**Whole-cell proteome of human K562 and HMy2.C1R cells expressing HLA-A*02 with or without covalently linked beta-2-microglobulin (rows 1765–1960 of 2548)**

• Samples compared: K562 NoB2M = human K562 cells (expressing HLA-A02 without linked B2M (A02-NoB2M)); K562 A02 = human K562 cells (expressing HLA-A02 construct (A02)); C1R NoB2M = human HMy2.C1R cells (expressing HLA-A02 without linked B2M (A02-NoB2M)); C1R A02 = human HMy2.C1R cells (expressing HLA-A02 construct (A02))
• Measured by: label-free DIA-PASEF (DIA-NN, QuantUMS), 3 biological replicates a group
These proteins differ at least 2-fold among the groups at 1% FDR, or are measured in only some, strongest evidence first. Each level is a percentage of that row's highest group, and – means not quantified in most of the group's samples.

| Gene | Accession | K562 NoB2M | K562 A02 | C1R NoB2M | C1R A02 |
| --- | --- | --- | --- | --- | --- |
| POLE4 | Q9NR33 | 55 | 48 | 83 | 100 |
| BORCS7 | Q96B45 | 50 | 50 | 100 | 83 |
| ERICH3 | Q5RHP9 | – | – | 45 | 100 |
| STARD10 | Q9Y365 | 90 | 100 | 59 | 39 |
| LSM3 | P62310 | 66 | 100 | 17 | 39 |
| SPTLC2 | O15270 | 100 | 81 | 49 | 53 |
| PRKCA | P17252 | 70 | 100 | 46 | 41 |
| LDB1 | Q86U70 | 100 | 94 | 47 | 57 |
| OSGEPL1 | Q9H4B0 | 46 | 50 | 100 | 100 |
| MLX | Q9UH92 | 100 | 96 | 43 | 48 |
| TIMM23 | O14925 | 100 | 63 | 41 | 58 |
| KLHL22 | Q53GT1 | 100 | 85 | 42 | 44 |
| FCSK | Q8N0W3 | 88 | 100 | 57 | 44 |
| LCP2 | Q13094 | 48 | 83 | 100 | 73 |
| NUDT2 | P50583 | 37 | 48 | 100 | 80 |
| SLC25A17 | O43808 | 63 | 46 | 86 | 100 |
| FARS2 | O95363 | 100 | 95 | 48 | 45 |
| KIF20B | Q96Q89 | 70 | 47 | 46 | 100 |
| CDC123 | O75794 | 85 | 48 | 74 | 100 |
| BDH2 | Q9BUT1 | 49 | 53 | 100 | 100 |
| DDX49 | Q9Y6V7 | 71 | 49 | 85 | 100 |
| SLC25A15 | Q9Y619 | 44 | 53 | 100 | 81 |
| GLG1 | Q92896 | 47 | 50 | 100 | 55 |
| GZMA | P12544 | – | – | 32 | 100 |
| TEDC1 | Q86SX3 | 53 | 45 | 78 | 100 |
| SNX24 | Q9Y343 | 91 | 100 | 38 | 44 |
| E2F4 | Q16254 | 51 | 39 | 91 | 100 |
| ARID3B | Q8IVW6 | 50 | 45 | 88 | 100 |
| GDE1 | Q9NZC3 | 43 | 42 | 100 | 96 |
| SIX5 | Q8N196 | 100 | 73 | – | 34 |
| ANO8 | Q9HCE9 | 75 | 100 | 49 | 33 |
| ARL6 | Q9H0F7 | 38 | 35 | 89 | 100 |
| CCDC12 | Q8WUD4 | 100 | 82 | 44 | 53 |
| GABPB1 | Q06547 | 33 | 45 | 100 | 75 |
| ATG2A | Q2TAZ0 | 100 | 83 | 51 | 48 |
| FPGS | Q05932 | 67 | 42 | 81 | 100 |
| HAGH | Q16775 | 47 | 71 | 100 | 65 |
| ANKLE2 | Q86XL3 | 66 | 50 | 99 | 100 |
| ATAD5 | Q96QE3 | 59 | 43 | 47 | 100 |
| RAB28 | P51157 | 46 | 50 | 100 | 80 |
| USP48 | Q86UV5 | 91 | 100 | 50 | 56 |
| JARID2 | Q92833 | 92 | 100 | – | 26 |
| DUSP22 | Q9NRW4 | 46 | 41 | 100 | 96 |
| WDR1 | O75083 | 48 | 59 | 100 | 82 |
| KBTBD8 | Q8NFY9 | 100 | 68 | 47 | 55 |
| TMEM11 | P17152 | 96 | 100 | 49 | 42 |
| GLOD4 | Q9HC38 | 86 | 100 | 51 | 49 |
| MCRIP2 | Q9BUT9 | 57 | 49 | 100 | 93 |
| OGFOD3 | Q6PK18 | 100 | 82 | 44 | 57 |
| GBA1 | P04062 | 58 | 47 | 91 | 100 |
| QPCTL | Q9NXS2 | 44 | 62 | 100 | 70 |
| RLIG1 | Q8N999 | 93 | 46 | 94 | 100 |
| NME6 | O75414 | 81 | 100 | 53 | 49 |
| NEBL | O76041 | 41 | 100 | – | – |
| CASP3 | P42574 | 42 | 49 | 100 | 88 |
| RHEB | Q15382 | 100 | 90 | 47 | 48 |
| ALDH1L1 | O75891 | – | 45 | 100 | 65 |
| WDR11 | Q9BZH6 | 50 | 68 | 100 | 83 |
| GPBP1L1 | Q9HC44 | 100 | 60 | 38 | 45 |
| OGA | O60502 | 45 | 46 | 100 | 84 |
| NUDT1 | P36639 | 54 | 47 | 88 | 100 |
| UVSSA | Q2YD98 | 43 | 38 | 100 | 86 |
| WDR77 | Q9BQA1 | 100 | 97 | 41 | 46 |
| PCNT | O95613 | 100 | 78 | 46 | 48 |
| GYPC | P04921 | 100 | 78 | 50 | 43 |
| RNF114 | Q9Y508 | 100 | 84 | 49 | 71 |
| CAAP1 | Q9H8G2 | 45 | 43 | 92 | 100 |
| TNFAIP2 | Q03169 | 49 | 53 | 100 | 52 |
| TMEM102 | Q8N9M5 | – | 38 | 100 | 91 |
| URGCP | Q8TCY9 | 68 | 49 | 88 | 100 |
| C2CD2L | O14523 | 74 | 100 | 68 | 50 |
| POLR3GL | Q9BT43 | 70 | 100 | 45 | 40 |
| NRCAM | Q92823 | – | – | 100 | 45 |
| LRRCC1 | Q9C099 | 100 | 86 | 44 | 52 |
| TICRR | Q7Z2Z1 | 45 | 41 | 63 | 100 |
| POLG2 | Q9UHN1 | 77 | 100 | 55 | 46 |
| ACBD5 | Q5T8D3 | 49 | 46 | 100 | 90 |
| TOM1 | O60784 | 49 | 55 | 100 | 76 |
| CYB5R1 | Q9UHQ9 | 85 | 100 | 63 | 49 |
| SPATA20 | Q8TB22 | – | 30 | 100 | 50 |
| ZWILCH | Q9H900 | 100 | 95 | 48 | 66 |
| ZNF273 | Q14593 | 100 | 85 | 33 | 46 |
| MTRF1 | O75570 | 64 | 46 | 82 | 100 |
| DTWD2 | Q8NBA8 | 92 | 100 | 46 | 47 |
| RILPL1 | Q5EBL4 | 77 | 100 | 45 | 48 |
| EPG5 | Q9HCE0 | 42 | 48 | 100 | 85 |
| CYRIA | Q9H0Q0 | 48 | 100 | – | – |
| ETHE1 | O95571 | 47 | 62 | 100 | 70 |
| PAPOLG | Q9BWT3 | 63 | 49 | 80 | 100 |
| FOXP4 | Q8IVH2 | 53 | 47 | 100 | 78 |
| LYRM7 | Q5U5X0 | 100 | 64 | 44 | 52 |
| TOP2A | P11388 | 49 | 62 | 63 | 100 |
| ZKSCAN4 | Q969J2 | 88 | 100 | 45 | 38 |
| SEPTIN5 | Q99719 | 100 | 90 | 49 | 40 |
| SLC35F2 | Q8IXU6 | 53 | 45 | 78 | 100 |
| ITGAV | P06756 | 46 | 51 | 100 | 94 |
| FAM20B | O75063 | 99 | 100 | 51 | 45 |
| DPP8 | Q6V1X1 | 45 | 56 | 100 | 87 |
| PRIM2 | P49643 | 97 | 69 | 49 | 100 |
| RBM23 | Q86U06 | 100 | 77 | 39 | 49 |
| MKLN1 | Q9UL63 | 100 | 85 | 49 | 62 |
| DDX39B | Q13838 | 100 | 97 | 54 | 49 |
| KPNA5 | O15131 | 100 | 76 | 21 | 28 |
| PTGS1 | P23219 | 96 | 99 | 100 | 41 |
| POLK | Q9UBT6 | 44 | 47 | 81 | 100 |
| PRG4 | Q92954 | 37 | – | 66 | 100 |
| SSBP3 | Q9BWW4 | 95 | 100 | 38 | 44 |
| GCDH | Q92947 | 72 | 48 | 100 | 92 |
| GSTP1 | P09211 | 100 | 97 | 50 | 53 |
| CD81 | P60033 | 100 | 74 | 39 | 23 |
| TIPIN | Q9BVW5 | 62 | 46 | 57 | 100 |
| KIAA1191 | Q96A73 | 77 | 100 | 67 | 42 |
| ENDOD1 | O94919 | 92 | 100 | 50 | 55 |
| TBC1D22A | Q8WUA7 | 45 | 51 | 100 | 84 |
| IFNGR1 | P15260 | 100 | 50 | 35 | 40 |
| LPIN2 | Q92539 | 100 | 100 | 52 | 41 |
| HMG20B | Q9P0W2 | 100 | 83 | 50 | 52 |
| E2F3 | O00716 | 100 | 79 | 53 | 43 |
| ATOX1 | O00244 | 48 | 45 | 93 | 100 |
| DNAJC1 | Q96KC8 | 100 | 89 | 50 | 51 |
| CA1 | P00915 | 100 | 44 | – | – |
| FBXO22 | Q8NEZ5 | 79 | 42 | 63 | 100 |
| LEMD2 | Q8NC56 | 79 | 100 | 59 | 46 |
| VEZT | Q9HBM0 | 62 | 47 | 100 | 95 |
| TMCC1 | O94876 | 45 | 43 | 100 | 80 |
| HEMK2 | Q9Y5N5 | 99 | 100 | 42 | 54 |
| TCF4 | P15884 | 55 | 45 | 86 | 100 |
| LIPT2 | A6NK58 | 40 | 62 | 100 | 76 |
| PHF19 | Q5T6S3 | 100 | 78 | 36 | 55 |
| OPTN | Q96CV9 | 48 | 53 | 100 | 87 |
| MKNK2 | Q9HBH9 | 34 | 30 | 100 | 62 |
| ZNF148 | Q9UQR1 | 53 | 49 | 95 | 100 |
| GNE | Q9Y223 | 56 | 48 | 91 | 100 |
| CD55 | P08174 | 36 | 41 | 100 | 63 |
| TATDN3 | Q17R31 | 100 | 98 | 58 | 48 |
| ARHGAP11A | Q6P4F7 | 100 | 47 | 45 | 91 |
| ETNK1 | Q9HBU6 | 73 | 46 | 75 | 100 |
| FAM177A1 | Q8N128 | 90 | 100 | 38 | 36 |
| ZFP62 | Q8NB50 | 88 | 100 | 46 | 45 |
| MSANTD7 | A0A1W2PQ72 | 35 | 35 | 100 | 74 |
| TOPBP1 | Q92547 | 66 | 49 | 57 | 100 |
| IVNS1ABP | Q9Y6Y0 | 51 | 47 | 58 | 100 |
| GZF1 | Q9H116 | 54 | 43 | 100 | 83 |
| TMEM63A | O94886 | 100 | 96 | 48 | 45 |
| RRAS2 | P62070 | 78 | 100 | 58 | 48 |
| C8orf82 | Q6P1X6 | 95 | 100 | 48 | 51 |
| STARD4 | Q96DR4 | 32 | 69 | 100 | 100 |
| SLC38A7 | Q9NVC3 | 100 | 87 | 61 | 47 |
| MFHAS1 | Q9Y4C4 | 57 | 34 | 100 | 85 |
| PGGHG | Q32M88 | 57 | 100 | 57 | 38 |
| FAM178B | Q8IXR5 | 100 | 41 | – | – |
| PKN2 | Q16513 | 100 | 84 | 49 | 54 |
| KIF18A | Q8NI77 | 100 | 66 | 36 | 43 |
| ATP6V1F | Q16864 | 100 | 77 | 47 | 47 |
| KLHDC4 | Q8TBB5 | 100 | 70 | 45 | 49 |
| WWP2 | O00308 | 79 | 48 | 80 | 100 |
| RALB | P11234 | 67 | 100 | 61 | 46 |
| MROH1 | Q8NDA8 | 42 | 100 | 73 | 62 |
| NCBP2AS2 | Q69YL0 | 100 | 45 | 33 | 41 |
| VASP | P50552 | 70 | 100 | 59 | 48 |
| KANK2 | Q63ZY3 | 37 | 37 | 66 | 100 |
| MTBP | Q96DY7 | 27 | – | 49 | 100 |
| CHPT1 | Q8WUD6 | 100 | 70 | 38 | 42 |
| UBXN8 | O00124 | 100 | 31 | – | – |
| USP15 | Q9Y4E8 | 100 | 86 | 48 | 54 |
| TEAD3 | Q99594 | 79 | 100 | 46 | 42 |
| KAT8 | Q9H7Z6 | 49 | 55 | 88 | 100 |
| RAD51AP1 | Q96B01 | 55 | 45 | 52 | 100 |
| LHPP | Q9H008 | 61 | 100 | 66 | 44 |
| SHOC2 | Q9UQ13 | 55 | 50 | 100 | 97 |
| UHRF2 | Q96PU4 | 48 | 63 | 100 | 93 |
| REXO2 | Q9Y3B8 | 81 | 100 | 42 | 42 |
| ZBED1 | O96006 | 46 | 51 | 89 | 100 |
| ZNF708 | P17019 | 100 | 97 | 38 | 51 |
| SPPL2B | Q8TCT7 | 100 | 84 | 46 | 46 |
| SKA2 | Q8WVK7 | 100 | 82 | 46 | 82 |
| HEXD | Q8WVB3 | 33 | 50 | 100 | 64 |
| ZBTB7B | O15156 | 91 | 100 | 44 | 43 |
| FGFR1OP2 | Q9NVK5 | 47 | 45 | 100 | 80 |
| HROB | Q8N3J3 | 100 | 93 | 43 | 63 |
| GXYLT1 | Q4G148 | 53 | 45 | 85 | 100 |
| SH3BGR | P55822 | 41 | 100 | – | – |
| MEIS1 | O00470 | 80 | 100 | 37 | – |
| ESPL1 | Q14674 | 100 | 83 | 45 | 80 |
| SLC29A2 | Q14542 | 99 | 100 | 47 | 48 |
| NENF | Q9UMX5 | 72 | 46 | 100 | 81 |
| STIL | Q15468 | 100 | 69 | 36 | 58 |
| PPOX | P50336 | 100 | 88 | 58 | 47 |
| SPIRE1 | Q08AE8 | 49 | 48 | 100 | 81 |
| WWC3 | Q9ULE0 | – | – | 100 | 48 |
| PRR3 | P79522 | 100 | 71 | 28 | 42 |
| AFMID | Q63HM1 | 37 | 100 | 72 | 45 |
| GANAB | Q14697 | 75 | 100 | 54 | 43 |
| TAF1A | Q15573 | 100 | 81 | 34 | 56 |
| ZHX3 | Q9H4I2 | 55 | 39 | 82 | 100 |
| CTSC | P53634 | 44 | 44 | 94 | 100 |